== Toxoplasma gondii tachyzoite proteome with wild-type or RNA-binding-deficient TgPRO at 21% and 1% oxygen ==

TgPRO is a CCCH-type zinc finger RNA-binding protein that Toxoplasma needs to grow at high density under normal oxygen, where it helps limit reactive oxygen species and supports mitochondrial function. Tachyzoites carrying either the wild-type protein or a version that cannot bind RNA were grown in human fibroblasts for 40 h at ambient (21%) or low (1%) oxygen. The parasites were then released from the host cells and their whole proteomes compared by isobaric labelling.

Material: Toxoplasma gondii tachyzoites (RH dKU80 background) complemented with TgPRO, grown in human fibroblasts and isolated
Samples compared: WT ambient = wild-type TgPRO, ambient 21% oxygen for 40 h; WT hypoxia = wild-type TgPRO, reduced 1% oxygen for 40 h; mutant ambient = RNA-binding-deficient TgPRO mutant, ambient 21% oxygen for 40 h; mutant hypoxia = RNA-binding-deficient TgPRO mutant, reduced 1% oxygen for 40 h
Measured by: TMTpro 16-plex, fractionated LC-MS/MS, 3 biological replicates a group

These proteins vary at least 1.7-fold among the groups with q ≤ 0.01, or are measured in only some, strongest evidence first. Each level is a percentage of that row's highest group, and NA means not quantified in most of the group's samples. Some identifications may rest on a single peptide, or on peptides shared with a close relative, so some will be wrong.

TGGT1_320740, Transmembrane protein — WT ambient = 100, WT hypoxia = 93, mutant ambient = 6, mutant hypoxia = 5
TGGT1_214190, SAG-related sequence SRS46 — WT ambient = 49, WT hypoxia = 100, mutant ambient = 21, mutant hypoxia = 33
TGGT1_261720, metal cation transporter, ZIP family protein — WT ambient = 100, WT hypoxia = 30, mutant ambient = 32, mutant hypoxia = 29
TGGT1_262050, rhoptry kinase family protein ROP39 — WT ambient = 100, WT hypoxia = 78, mutant ambient = 36, mutant hypoxia = 32
TGGT1_265870B, pantoate-beta-alanine ligase — WT ambient = 100, WT hypoxia = 41, mutant ambient = 38, mutant hypoxia = 35
TGGT1_295440, Transmembrane protein — WT ambient = 23, WT hypoxia = 86, mutant ambient = 43, mutant hypoxia = 100
TGGT1_260190, microneme protein MIC13 — WT ambient = 100, WT hypoxia = 33, mutant ambient = 88, mutant hypoxia = 43
TGGT1_229140, MaoC family domain-containing protein — WT ambient = 100, WT hypoxia = 92, mutant ambient = 39, mutant hypoxia = 35
TGGT1_248670, V-type H(+)-translocating pyrophosphatase VP1 — WT ambient = 31, WT hypoxia = 31, mutant ambient = 100, mutant hypoxia = 97
TGGT1_201840, aspartyl protease ASP1 — WT ambient = 100, WT hypoxia = 69, mutant ambient = 25, mutant hypoxia = 21
TGGT1_237560, iron-sulfur cluster protein ISCU — WT ambient = 100, WT hypoxia = 57, mutant ambient = 34, mutant hypoxia = 52
TGGT1_202900, zinc finger (CCCH type) motif-containing protein — WT ambient = 100, WT hypoxia = 81, mutant ambient = 33, mutant hypoxia = 46
TGGT1_320200, SAG-related sequence SRS16A — WT ambient = 37, WT hypoxia = 96, mutant ambient = 61, mutant hypoxia = 100
TGGT1_319360, SAG-related sequence SRS17A — WT ambient = 38, WT hypoxia = 99, mutant ambient = 58, mutant hypoxia = 100
TGGT1_265870A, pantoate-beta-alanine ligase — WT ambient = 100, WT hypoxia = 41, mutant ambient = 46, mutant hypoxia = 43
TGGT1_278390, Toxoplasma gondii family A protein — WT ambient = 38, WT hypoxia = 100, mutant ambient = 47, mutant hypoxia = 83
TGGT1_221400, Uncharacterized protein — WT ambient = 34, WT hypoxia = 100, mutant ambient = 42, mutant hypoxia = 87
TGGT1_320230, SAG-related sequence SRS15C — WT ambient = 43, WT hypoxia = 83, mutant ambient = 61, mutant hypoxia = 100
TGGT1_315958, radical SAM domain-containing protein — WT ambient = 40, WT hypoxia = 100, mutant ambient = 48, mutant hypoxia = 93
TGGT1_300130, apical membrane antigen 1 domain-containing protein — WT ambient = 35, WT hypoxia = 50, mutant ambient = 100, mutant hypoxia = 60
TGGT1_261400, Transmembrane protein — WT ambient = 68, WT hypoxia = 100, mutant ambient = 42, mutant hypoxia = 84
TGGT1_245570, origin recognition complex subunit 2 protein — WT ambient = 99, WT hypoxia = 51, mutant ambient = 100, mutant hypoxia = 50
TGGT1_366480, phosphofructokinase — WT ambient = 100, WT hypoxia = 96, mutant ambient = 41, mutant hypoxia = 27
TGGT1_312970, C3H1-type domain-containing protein — WT ambient = 37, WT hypoxia = 83, mutant ambient = 48, mutant hypoxia = 100
TGGT1_226890, Uncharacterized protein — WT ambient = 94, WT hypoxia = 51, mutant ambient = 100, mutant hypoxia = 55
TGGT1_265230, electron transfer flavoprotein-ubiquinone oxidoreductase — WT ambient = 44, WT hypoxia = 97, mutant ambient = 54, mutant hypoxia = 100
TGGT1_312950, Transmembrane protein — WT ambient = 45, WT hypoxia = 63, mutant ambient = 100, mutant hypoxia = 79
TGGT1_258690, 5-aminolevulinic acid synthase domain-containing protein — WT ambient = 40, WT hypoxia = 100, mutant ambient = 42, mutant hypoxia = 91
TGGT1_290640, putative DNA mismatch repair protein MSH6-1 — WT ambient = 97, WT hypoxia = 53, mutant ambient = 100, mutant hypoxia = 59
TGGT1_261000, MutS domain V domain-containing protein — WT ambient = 100, WT hypoxia = 54, mutant ambient = 95, mutant hypoxia = 59
TGGT1_278090, Toxoplasma gondii family A protein — WT ambient = 48, WT hypoxia = 92, mutant ambient = 88, mutant hypoxia = 100
TGGT1_359770, SAG-related sequence protein SRS22E — WT ambient = 43, WT hypoxia = 91, mutant ambient = 60, mutant hypoxia = 100
TGGT1_222370, SAG-related sequence SRS13 — WT ambient = 40, WT hypoxia = 100, mutant ambient = 62, mutant hypoxia = 87
TGGT1_281400, phosphofructokinase domain-containing protein — WT ambient = 95, WT hypoxia = 100, mutant ambient = 49, mutant hypoxia = 45
TGGT1_309930, melibiase subfamily protein — WT ambient = 100, WT hypoxia = 75, mutant ambient = 56, mutant hypoxia = 45
TGGT1_264040, Uncharacterized protein — WT ambient = 61, WT hypoxia = 100, mutant ambient = 54, mutant hypoxia = 93
TGGT1_231100, Transmembrane protein — WT ambient = 58, WT hypoxia = 100, mutant ambient = 50, mutant hypoxia = 90
TGGT1_235700, sedoheptulose-1,7-bisphosphatase — WT ambient = 100, WT hypoxia = 92, mutant ambient = 60, mutant hypoxia = 50
TGGT1_238850, SAG-related sequence SRS22I — WT ambient = 38, WT hypoxia = 59, mutant ambient = 90, mutant hypoxia = 100
TGGT1_232400, PAN domain-containing protein — WT ambient = 39, WT hypoxia = 76, mutant ambient = 88, mutant hypoxia = 100
TGGT1_273120, SAG-related sequence SRS30C — WT ambient = 57, WT hypoxia = 98, mutant ambient = 68, mutant hypoxia = 100
TGGT1_230980, myosin I — WT ambient = 49, WT hypoxia = 100, mutant ambient = 45, mutant hypoxia = 90
TGGT1_278365, Toxoplasma gondii family A protein — WT ambient = 57, WT hypoxia = 92, mutant ambient = 65, mutant hypoxia = 100
TGGT1_318350, Pumilio-family RNA binding repeat-containing protein — WT ambient = 50, WT hypoxia = 94, mutant ambient = 65, mutant hypoxia = 100
TGGT1_209985, cAMP-dependent protein kinase — WT ambient = 99, WT hypoxia = 49, mutant ambient = 100, mutant hypoxia = 65
TGGT1_216190, Uncharacterized protein — WT ambient = 47, WT hypoxia = 88, mutant ambient = 70, mutant hypoxia = 100
TGGT1_286020, Uncharacterized protein — WT ambient = 52, WT hypoxia = 62, mutant ambient = 100, mutant hypoxia = 90
TGGT1_278370, Toxoplasma gondii family A protein — WT ambient = 54, WT hypoxia = 100, mutant ambient = 65, mutant hypoxia = 92
TGGT1_213940, CHCH domain-containing protein — WT ambient = 52, WT hypoxia = 100, mutant ambient = 58, mutant hypoxia = 90
TGGT1_254060, SAG-related sequence SRS14A — WT ambient = 88, WT hypoxia = 47, mutant ambient = 100, mutant hypoxia = 48
TGGT1_309100, Peroxin-3 — WT ambient = 44, WT hypoxia = 100, mutant ambient = 46, mutant hypoxia = 90
TGGT1_242380, fatty acid elongase — WT ambient = 84, WT hypoxia = 35, mutant ambient = 100, mutant hypoxia = 55
TGGT1_209090, proteasome maturation factor ump1 protein — WT ambient = 95, WT hypoxia = 49, mutant ambient = 100, mutant hypoxia = 60
TGGT1_411360, rhoptry kinase family protein — WT ambient = 54, WT hypoxia = 51, mutant ambient = 100, mutant hypoxia = 81
TGGT1_200240, microneme protein MIC17B — WT ambient = 51, WT hypoxia = 88, mutant ambient = 70, mutant hypoxia = 100
TGGT1_237160, Uncharacterized protein — WT ambient = 51, WT hypoxia = 100, mutant ambient = 57, mutant hypoxia = 98
TGGT1_254090, Cytochrome b5 heme-binding domain-containing protein — WT ambient = 100, WT hypoxia = 58, mutant ambient = 40, mutant hypoxia = 49
TGGT1_222930, NFACT RNA-binding domain-containing protein — WT ambient = 54, WT hypoxia = 100, mutant ambient = 61, mutant hypoxia = 98
TGGT1_253790, zinc finger (CCCH type) motif-containing protein — WT ambient = 67, WT hypoxia = 46, mutant ambient = 100, mutant hypoxia = 62
TGGT1_255510, ankyrin repeat-containing protein — WT ambient = 80, WT hypoxia = 48, mutant ambient = 100, mutant hypoxia = 60
TGGT1_309760, Uncharacterized protein — WT ambient = 67, WT hypoxia = 100, mutant ambient = 55, mutant hypoxia = 86
TGGT1_286470, AGC kinase — WT ambient = 57, WT hypoxia = 100, mutant ambient = 56, mutant hypoxia = 100
TGGT1_408760, toxoplasma gondii family A protein — WT ambient = 57, WT hypoxia = 100, mutant ambient = 60, mutant hypoxia = 93
TGGT1_207140, SAG-related sequence SRS49B — WT ambient = 87, WT hypoxia = 100, mutant ambient = 50, mutant hypoxia = 92
TGGT1_211290, rhoptry protein ROP15 — WT ambient = 99, WT hypoxia = 100, mutant ambient = 58, mutant hypoxia = 57
TGGT1_281580, putative PP2C — WT ambient = 100, WT hypoxia = 60, mutant ambient = 55, mutant hypoxia = 55
TGGT1_255400, Transmembrane protein — WT ambient = 100, WT hypoxia = 76, mutant ambient = 52, mutant hypoxia = 64
TGGT1_233480, SAG-related sequence SRS29C — WT ambient = 79, WT hypoxia = 100, mutant ambient = 49, mutant hypoxia = 67
TGGT1_310710, small ribosomal subunit Rsm22 protein — WT ambient = 58, WT hypoxia = 100, mutant ambient = 61, mutant hypoxia = 97
TGGT1_213460, Uncharacterized protein — WT ambient = 54, WT hypoxia = 93, mutant ambient = 66, mutant hypoxia = 100
TGGT1_223550, Transmembrane protein — WT ambient = 51, WT hypoxia = 100, mutant ambient = 62, mutant hypoxia = 91
TGGT1_275980, coenzyme q (ubiquinone) biosynthesis protein coq4 protein — WT ambient = 55, WT hypoxia = 100, mutant ambient = 55, mutant hypoxia = 97
TGGT1_201180A, Transmembrane protein — WT ambient = 53, WT hypoxia = 100, mutant ambient = 70, mutant hypoxia = 90
TGGT1_287040, Micronemal protein 1 galectin-like domain-containing protein — WT ambient = 55, WT hypoxia = 71, mutant ambient = 100, mutant hypoxia = 97
TGGT1_251540, dense granule protein GRA9 — WT ambient = 69, WT hypoxia = 100, mutant ambient = 56, mutant hypoxia = 75
TGGT1_316450, longevity-assurance protein (LAG1) domain-containing protein — WT ambient = 74, WT hypoxia = 43, mutant ambient = 100, mutant hypoxia = 62
TGGT1_243790, SAG-related sequence SRS33 — WT ambient = 54, WT hypoxia = 100, mutant ambient = 63, mutant hypoxia = 92
TGGT1_236890, Transmembrane protein — WT ambient = 100, WT hypoxia = 97, mutant ambient = 54, mutant hypoxia = 71
TGGT1_267740, Transmembrane protein — WT ambient = 77, WT hypoxia = 100, mutant ambient = 55, mutant hypoxia = 80
TGGT1_294330, EGF family domain-containing protein — WT ambient = 56, WT hypoxia = 91, mutant ambient = 76, mutant hypoxia = 100
TGGT1_312160, Uncharacterized protein — WT ambient = 53, WT hypoxia = 100, mutant ambient = 67, mutant hypoxia = 81
TGGT1_410610, Protein kinase domain-containing protein — WT ambient = 95, WT hypoxia = 56, mutant ambient = 100, mutant hypoxia = 72
TGGT1_233490, Uncharacterized protein — WT ambient = 48, WT hypoxia = 84, mutant ambient = 67, mutant hypoxia = 100
TGGT1_225555, Transmembrane protein — WT ambient = 56, WT hypoxia = 100, mutant ambient = 66, mutant hypoxia = 93
TGGT1_264660, SAG-related sequence SRS44 — WT ambient = 100, WT hypoxia = 85, mutant ambient = 60, mutant hypoxia = 55
TGGT1_301210, putative NAD(P) transhydrogenase subunit beta — WT ambient = 100, WT hypoxia = 87, mutant ambient = 50, mutant hypoxia = 68
TGGT1_283540, Uncharacterized protein — WT ambient = 68, WT hypoxia = 100, mutant ambient = 51, mutant hypoxia = 90
TGGT1_221510, Uncharacterized protein — WT ambient = 54, WT hypoxia = 87, mutant ambient = 71, mutant hypoxia = 100
TGGT1_270240, MAG1 protein — WT ambient = 100, WT hypoxia = 84, mutant ambient = 57, mutant hypoxia = 62
TGGT1_275640, Transmembrane protein — WT ambient = 98, WT hypoxia = 68, mutant ambient = 100, mutant hypoxia = 57
TGGT1_208850, SAG-related sequence SRS11 — WT ambient = 55, WT hypoxia = 93, mutant ambient = 65, mutant hypoxia = 100
TGGT1_237800, dense granule protein GRA11 — WT ambient = 55, WT hypoxia = 61, mutant ambient = 100, mutant hypoxia = 92
TGGT1_257510, CDP-alcohol phosphatidyltransferase superfamily protein — WT ambient = 100, WT hypoxia = 55, mutant ambient = 88, mutant hypoxia = 59

Several SAG-related surface antigens (SRS16A, SRS17A, SRS15C, SRS11, SRS30C) peak at 1% oxygen in both genotypes, as do 5-aminolevulinic acid synthase and electron transfer flavoprotein-ubiquinone oxidoreductase. Phosphofructokinase is lower with the RNA-binding-deficient TgPRO, and pantoate-beta-alanine ligase and the iron-sulfur scaffold ISCU are highest in wild-type parasites at ambient oxygen, which fits a role for TgPRO in carbon metabolism and iron-sulfur cluster assembly. The V-type pyrophosphatase VP1 is higher in mutant parasites. The wild-type and mutant parasites are separately complemented lines, so some differences between them may reflect the lines themselves.